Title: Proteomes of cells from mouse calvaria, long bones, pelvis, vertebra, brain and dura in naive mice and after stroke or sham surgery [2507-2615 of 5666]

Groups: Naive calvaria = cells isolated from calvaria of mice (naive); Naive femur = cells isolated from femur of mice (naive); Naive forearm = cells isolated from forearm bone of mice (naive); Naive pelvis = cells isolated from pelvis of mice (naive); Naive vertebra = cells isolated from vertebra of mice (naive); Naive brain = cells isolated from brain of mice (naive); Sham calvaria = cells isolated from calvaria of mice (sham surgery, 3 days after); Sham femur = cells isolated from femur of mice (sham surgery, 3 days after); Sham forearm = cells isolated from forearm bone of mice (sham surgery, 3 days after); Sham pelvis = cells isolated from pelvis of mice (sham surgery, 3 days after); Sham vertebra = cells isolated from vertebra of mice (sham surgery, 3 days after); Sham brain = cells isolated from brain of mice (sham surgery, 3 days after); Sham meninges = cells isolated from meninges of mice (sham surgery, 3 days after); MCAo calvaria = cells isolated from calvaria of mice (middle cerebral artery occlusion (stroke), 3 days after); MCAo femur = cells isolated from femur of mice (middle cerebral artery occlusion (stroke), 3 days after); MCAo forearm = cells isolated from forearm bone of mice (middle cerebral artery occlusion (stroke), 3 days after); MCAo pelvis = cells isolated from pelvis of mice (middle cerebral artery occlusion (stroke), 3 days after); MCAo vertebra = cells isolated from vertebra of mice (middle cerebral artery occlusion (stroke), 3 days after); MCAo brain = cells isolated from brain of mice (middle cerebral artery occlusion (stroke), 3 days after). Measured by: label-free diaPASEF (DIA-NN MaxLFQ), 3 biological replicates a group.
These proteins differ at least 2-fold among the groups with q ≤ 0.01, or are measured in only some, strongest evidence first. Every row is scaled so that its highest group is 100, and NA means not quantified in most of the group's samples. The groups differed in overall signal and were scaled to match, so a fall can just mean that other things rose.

Gene name	Naive calvaria	Naive femur	Naive forearm	Naive pelvis	Naive vertebra	Naive brain	Sham calvaria	Sham femur	Sham forearm	Sham pelvis	Sham vertebra	Sham brain	Sham meninges	MCAo calvaria	MCAo femur	MCAo forearm	MCAo pelvis	MCAo vertebra	MCAo brain
Vps18	35	28	38	33	22	100	NA	33	33	35	37	79	NA	40	69	50	43	62	60
Cdc37	64	64	67	58	58	49	50	100	83	69	61	84	12	71	25	72	67	50	76
Ublcp1	76	90	100	91	58	34	69	83	57	74	48	23	NA	69	53	76	83	79	32
Pgm5	38	42	47	61	100	77	44	37	57	71	98	65	41	19	13	33	48	93	49
Tm9sf3	86	49	60	58	71	33	74	66	66	62	83	27	100	54	40	49	59	58	21
Gps1	49	35	43	37	37	100	49	30	31	28	33	69	46	51	31	38	31	35	62
Nasp	55	100	79	84	60	NA	42	86	78	69	60	NA	NA	50	37	88	76	49	NA
Aip	46	68	75	77	59	30	82	64	100	79	89	44	34	48	59	70	65	51	39
Aldh3b2/Aldh3b1	84	59	66	60	75	20	93	91	89	70	100	30	NA	99	47	75	95	86	21
Nup85	12	19	16	12	16	21	18	17	15	13	15	100	11	23	10	24	21	18	33
Mpdu1	45	22	27	22	26	37	32	35	31	30	40	32	100	66	99	32	52	58	27
Pdp1	24	24	22	29	89	86	69	22	38	32	73	49	100	NA	78	28	23	52	73
Glyr1	72	81	94	98	82	46	63	80	93	95	81	46	66	65	48	80	100	77	28
Csnk1d/Csnk1e	NA	17	23	26	27	100	NA	28	28	27	22	57	NA	NA	72	19	27	24	58
Pars2	NA	NA	23	25	29	81	NA	33	35	30	38	100	NA	NA	39	28	35	46	59
Srpk2	26	13	20	26	16	39	40	21	24	24	24	53	NA	26	100	22	22	20	42
Aldh1l2	NA	NA	NA	NA	10	41	NA	NA	NA	NA	12	NA	NA	NA	NA	NA	NA	10	100
Rpl27	100	60	68	70	76	31	60	69	62	60	58	88	52	41	90	61	66	69	13
Arf6	70	48	59	54	57	100	51	39	43	42	39	40	39	40	21	37	48	40	69
Agl	57	32	42	47	94	100	51	43	42	52	78	80	NA	48	73	38	52	96	57
Gna14	NA	NA	NA	NA	18	78	NA	NA	NA	NA	7	49	NA	NA	NA	NA	NA	NA	100
Dock8	83	73	82	76	63	NA	86	87	92	88	78	22	NA	85	85	100	100	87	49
Iscu	NA	16	17	NA	17	35	NA	23	25	19	37	100	NA	15	36	17	17	21	72
Rbm4/Rbm4b	33	46	61	62	31	NA	81	53	62	65	50	14	NA	NA	100	48	42	33	NA
Rab27b	53	47	46	35	49	87	46	38	39	39	45	71	NA	26	41	44	36	42	100
Vps13c	28	27	26	29	30	57	100	19	30	26	31	48	14	62	22	28	33	32	41
Pkia	NA	NA	NA	NA	NA	32	NA	NA	NA	NA	NA	46	NA	NA	NA	11	13	NA	100
Cast	37	62	51	54	41	NA	56	75	100	83	66	42	50	56	57	62	48	42	23
Cfap418	NA	47	NA	36	NA	78	NA	46	37	35	25	89	NA	NA	NA	21	38	NA	100
Ltbp4	NA	NA	NA	NA	NA	NA	100	NA	NA	NA	NA	NA	70	34	NA	NA	NA	11	NA
Sf1	68	86	82	76	66	26	68	100	90	77	72	35	44	78	63	79	72	56	31
Pdlim3	NA	NA	15	20	78	NA	NA	NA	19	34	69	NA	NA	NA	NA	NA	13	100	NA
Dtnb/Dtna	NA	NA	14	NA	28	82	NA	NA	NA	18	21	78	NA	NA	NA	NA	NA	28	100
Rab4b	68	42	44	46	46	92	100	43	36	36	37	63	NA	52	54	43	46	41	73
Nup214	59	90	84	75	58	31	82	91	100	91	80	39	91	70	82	84	71	65	38
Blvra	81	94	100	98	73	62	61	87	81	75	69	43	38	76	68	97	83	80	59
Akr7a2	36	41	48	44	51	83	38	45	51	50	65	86	86	NA	34	42	42	55	100
Abl1/Abl2	36	27	33	NA	34	100	NA	26	NA	NA	NA	68	NA	NA	NA	NA	NA	NA	93
Ampd3	78	65	76	75	62	43	82	88	90	100	79	36	34	52	80	90	78	94	31
Mark2	33	53	44	48	38	85	100	49	56	49	47	97	NA	36	46	49	47	32	84
Ppil1	80	73	90	71	64	36	94	100	83	67	68	37	70	83	54	79	75	51	32
Gmpr2	27	23	26	25	35	19	100	29	30	29	39	31	33	23	25	37	32	34	27
As3mt	80	70	72	67	62	34	89	65	57	55	52	35	NA	100	81	68	71	67	39
Fbxl15	NA	NA	18	NA	NA	NA	NA	20	NA	NA	37	NA	NA	NA	43	NA	14	NA	100
C1qc	30	NA	NA	9	12	NA	78	NA	NA	NA	10	NA	100	27	NA	NA	NA	NA	NA
Pclo	NA	NA	23	NA	47	45	NA	6	21	NA	10	88	11	NA	33	NA	NA	79	100
Gipc2	NA	NA	27	26	21	56	NA	NA	NA	NA	31	41	NA	NA	NA	14	22	NA	100
Rgs12	NA	24	30	23	33	100	NA	26	27	NA	NA	71	NA	NA	NA	NA	NA	NA	91
Smpd3	NA	NA	NA	NA	10	50	NA	NA	NA	NA	NA	77	NA	NA	NA	NA	NA	NA	100
Kif3c/Kif3b	NA	22	NA	34	NA	72	NA	NA	NA	NA	NA	100	NA	NA	NA	NA	NA	NA	98
Mgat2	25	22	24	25	22	NA	100	30	22	27	22	NA	95	19	22	25	29	27	NA
Supt4h1a/Supt4h1b	NA	22	24	18	16	NA	17	27	25	29	20	NA	NA	14	100	22	25	24	9
Pdpr	NA	NA	50	37	81	77	48	23	22	30	64	65	100	NA	33	32	38	63	50
Agfg1	24	29	32	29	25	45	32	37	46	32	40	49	NA	26	27	32	26	27	100
Acot1/Acot2	65	45	37	40	94	53	27	41	47	49	85	59	91	34	97	48	66	100	39
Lgmn	NA	16	21	28	18	NA	43	18	25	26	27	20	100	24	42	31	31	37	14
Cnpy4	49	70	59	62	64	25	81	60	68	60	59	29	100	51	40	50	56	45	39
Cmtm7	17	36	40	36	22	NA	40	43	65	100	59	NA	NA	NA	26	30	28	18	NA
Il1r1	NA	NA	NA	NA	30	96	NA	NA	NA	NA	NA	100	NA	NA	NA	NA	NA	17	69
Cpt1b	NA	NA	18	18	100	NA	NA	15	22	21	81	NA	NA	NA	NA	20	23	82	NA
Sdcbp	67	68	82	74	70	45	54	93	90	100	70	32	NA	73	65	81	81	60	34
Mtdh	38	53	57	63	66	50	14	100	92	83	78	81	51	30	48	48	43	44	72
Pecam1	33	33	36	28	46	NA	NA	19	24	14	31	NA	NA	NA	100	35	30	37	NA
Rps6ka3	80	67	77	78	76	26	77	77	79	82	70	NA	NA	70	95	75	100	80	25
Ptges3	42	62	69	62	65	51	45	87	100	97	90	53	36	49	73	74	75	62	96
Naglu	64	34	34	43	43	NA	67	31	33	39	36	NA	100	50	42	32	35	44	NA
Soat1	51	46	48	44	46	18	50	67	76	84	62	NA	100	49	42	80	73	78	NA
Nell2	NA	NA	NA	NA	NA	32	100	NA	12	NA	NA	35	NA	55	NA	NA	NA	NA	27
Arhgef11	48	33	47	41	54	100	25	25	25	28	25	46	20	35	54	24	29	43	86
Stard8	NA	NA	26	31	71	NA	NA	NA	14	NA	22	NA	NA	74	NA	37	29	100	13
Gnb3	NA	NA	NA	7	8	44	NA	15	NA	12	NA	55	12	NA	20	20	24	NA	100
Rwdd1	41	45	37	42	33	34	18	60	35	36	25	53	NA	29	19	31	34	29	100
Ptpmt1	NA	16	22	25	38	100	NA	18	33	25	58	92	94	23	NA	22	17	37	45
Sntb2	29	35	36	28	41	41	NA	17	30	27	27	8	100	20	27	25	23	31	51
Abcc4	40	28	39	28	38	50	37	27	37	38	35	20	100	NA	22	33	37	37	NA
Ppie	51	38	39	37	32	15	54	38	38	41	30	9	100	54	23	30	35	32	33
Taok1	NA	26	NA	NA	NA	93	NA	23	27	37	32	100	NA	NA	NA	34	66	NA	99
Plcg2	93	73	82	78	70	84	64	83	82	79	69	35	19	100	64	99	94	84	NA
Rab17	23	13	NA	17	26	100	NA	NA	NA	NA	NA	NA	NA	NA	NA	NA	NA	NA	19
Vps26a	57	43	49	40	44	100	46	37	34	31	31	43	31	50	21	30	37	42	67
Ptpn1	49	32	37	34	34	25	100	41	45	39	39	NA	31	62	26	44	44	44	18
Gng5	22	34	30	37	36	31	46	39	46	32	59	27	47	52	38	80	57	53	100
Snap47	NA	NA	NA	NA	NA	91	NA	NA	44	NA	17	100	NA	NA	NA	NA	NA	14	82
Zap70	19	18	25	18	14	15	NA	19	33	23	NA	NA	NA	NA	100	32	36	13	25
Atl3	57	46	56	52	51	27	73	46	41	45	58	31	100	58	76	49	45	39	21
Purb	30	39	37	39	38	53	72	45	62	39	55	95	46	74	50	41	37	41	100
Apoh	98	25	31	36	64	28	39	22	33	36	55	NA	100	85	40	28	42	85	20
Gcdh	34	19	26	27	65	58	NA	26	42	44	100	69	90	NA	25	31	28	78	51
Kif13b	18	20	19	19	21	100	27	18	20	20	18	55	NA	NA	16	18	21	17	83
Ddx3x	79	90	88	89	65	47	71	100	73	80	76	24	NA	70	40	79	71	61	39
Mad1l1	NA	29	24	27	23	45	NA	27	26	21	23	NA	NA	27	28	30	28	21	100
Sart1	77	98	77	92	73	27	61	100	93	88	69	32	51	55	86	80	54	49	NA
Rdh13	NA	30	36	32	48	100	NA	48	NA	16	24	NA	NA	NA	NA	26	NA	NA	79
Atp2a3	100	51	60	62	59	NA	60	62	62	57	64	NA	NA	79	44	69	79	73	NA
Akap12	45	59	60	47	43	27	NA	18	18	19	26	58	100	NA	31	25	18	22	46
Bckdk	35	29	27	29	77	52	34	44	42	61	69	86	100	62	NA	28	32	66	67
Myh14	67	40	47	43	43	23	56	80	59	58	41	28	71	100	26	52	48	46	34
Heatr1	55	72	59	55	50	10	NA	51	54	57	49	40	NA	70	100	60	63	63	NA
Capza2	43	35	40	35	41	83	44	44	39	40	54	100	31	52	26	35	38	50	79
Pitpnm1	NA	25	22	30	NA	100	NA	35	25	28	20	65	52	NA	23	17	30	32	61
Lonp1	49	57	58	57	90	100	47	54	57	67	89	97	58	40	52	67	64	80	99
Rsbn1l	NA	NA	NA	NA	NA	NA	NA	NA	22	14	NA	NA	NA	NA	100	9	14	NA	NA
S100a13	24	55	49	49	40	35	22	47	69	60	60	100	17	25	26	43	44	33	60
Fam210a	NA	NA	NA	NA	48	75	NA	NA	NA	NA	82	69	100	NA	NA	35	17	42	67
Cd99l2	NA	NA	NA	NA	NA	35	NA	NA	NA	NA	12	100	NA	NA	NA	NA	NA	NA	86
Trappc5	24	25	22	23	32	100	16	29	20	25	18	35	NA	24	51	22	22	27	45
Mmp8	98	73	70	74	78	NA	84	73	66	82	70	NA	NA	100	32	78	78	83	NA
Rpn2	79	66	80	60	85	33	44	54	53	67	61	41	100	82	23	65	73	68	27
Dock10	95	72	88	75	71	62	86	81	74	77	75	NA	NA	99	89	80	100	93	26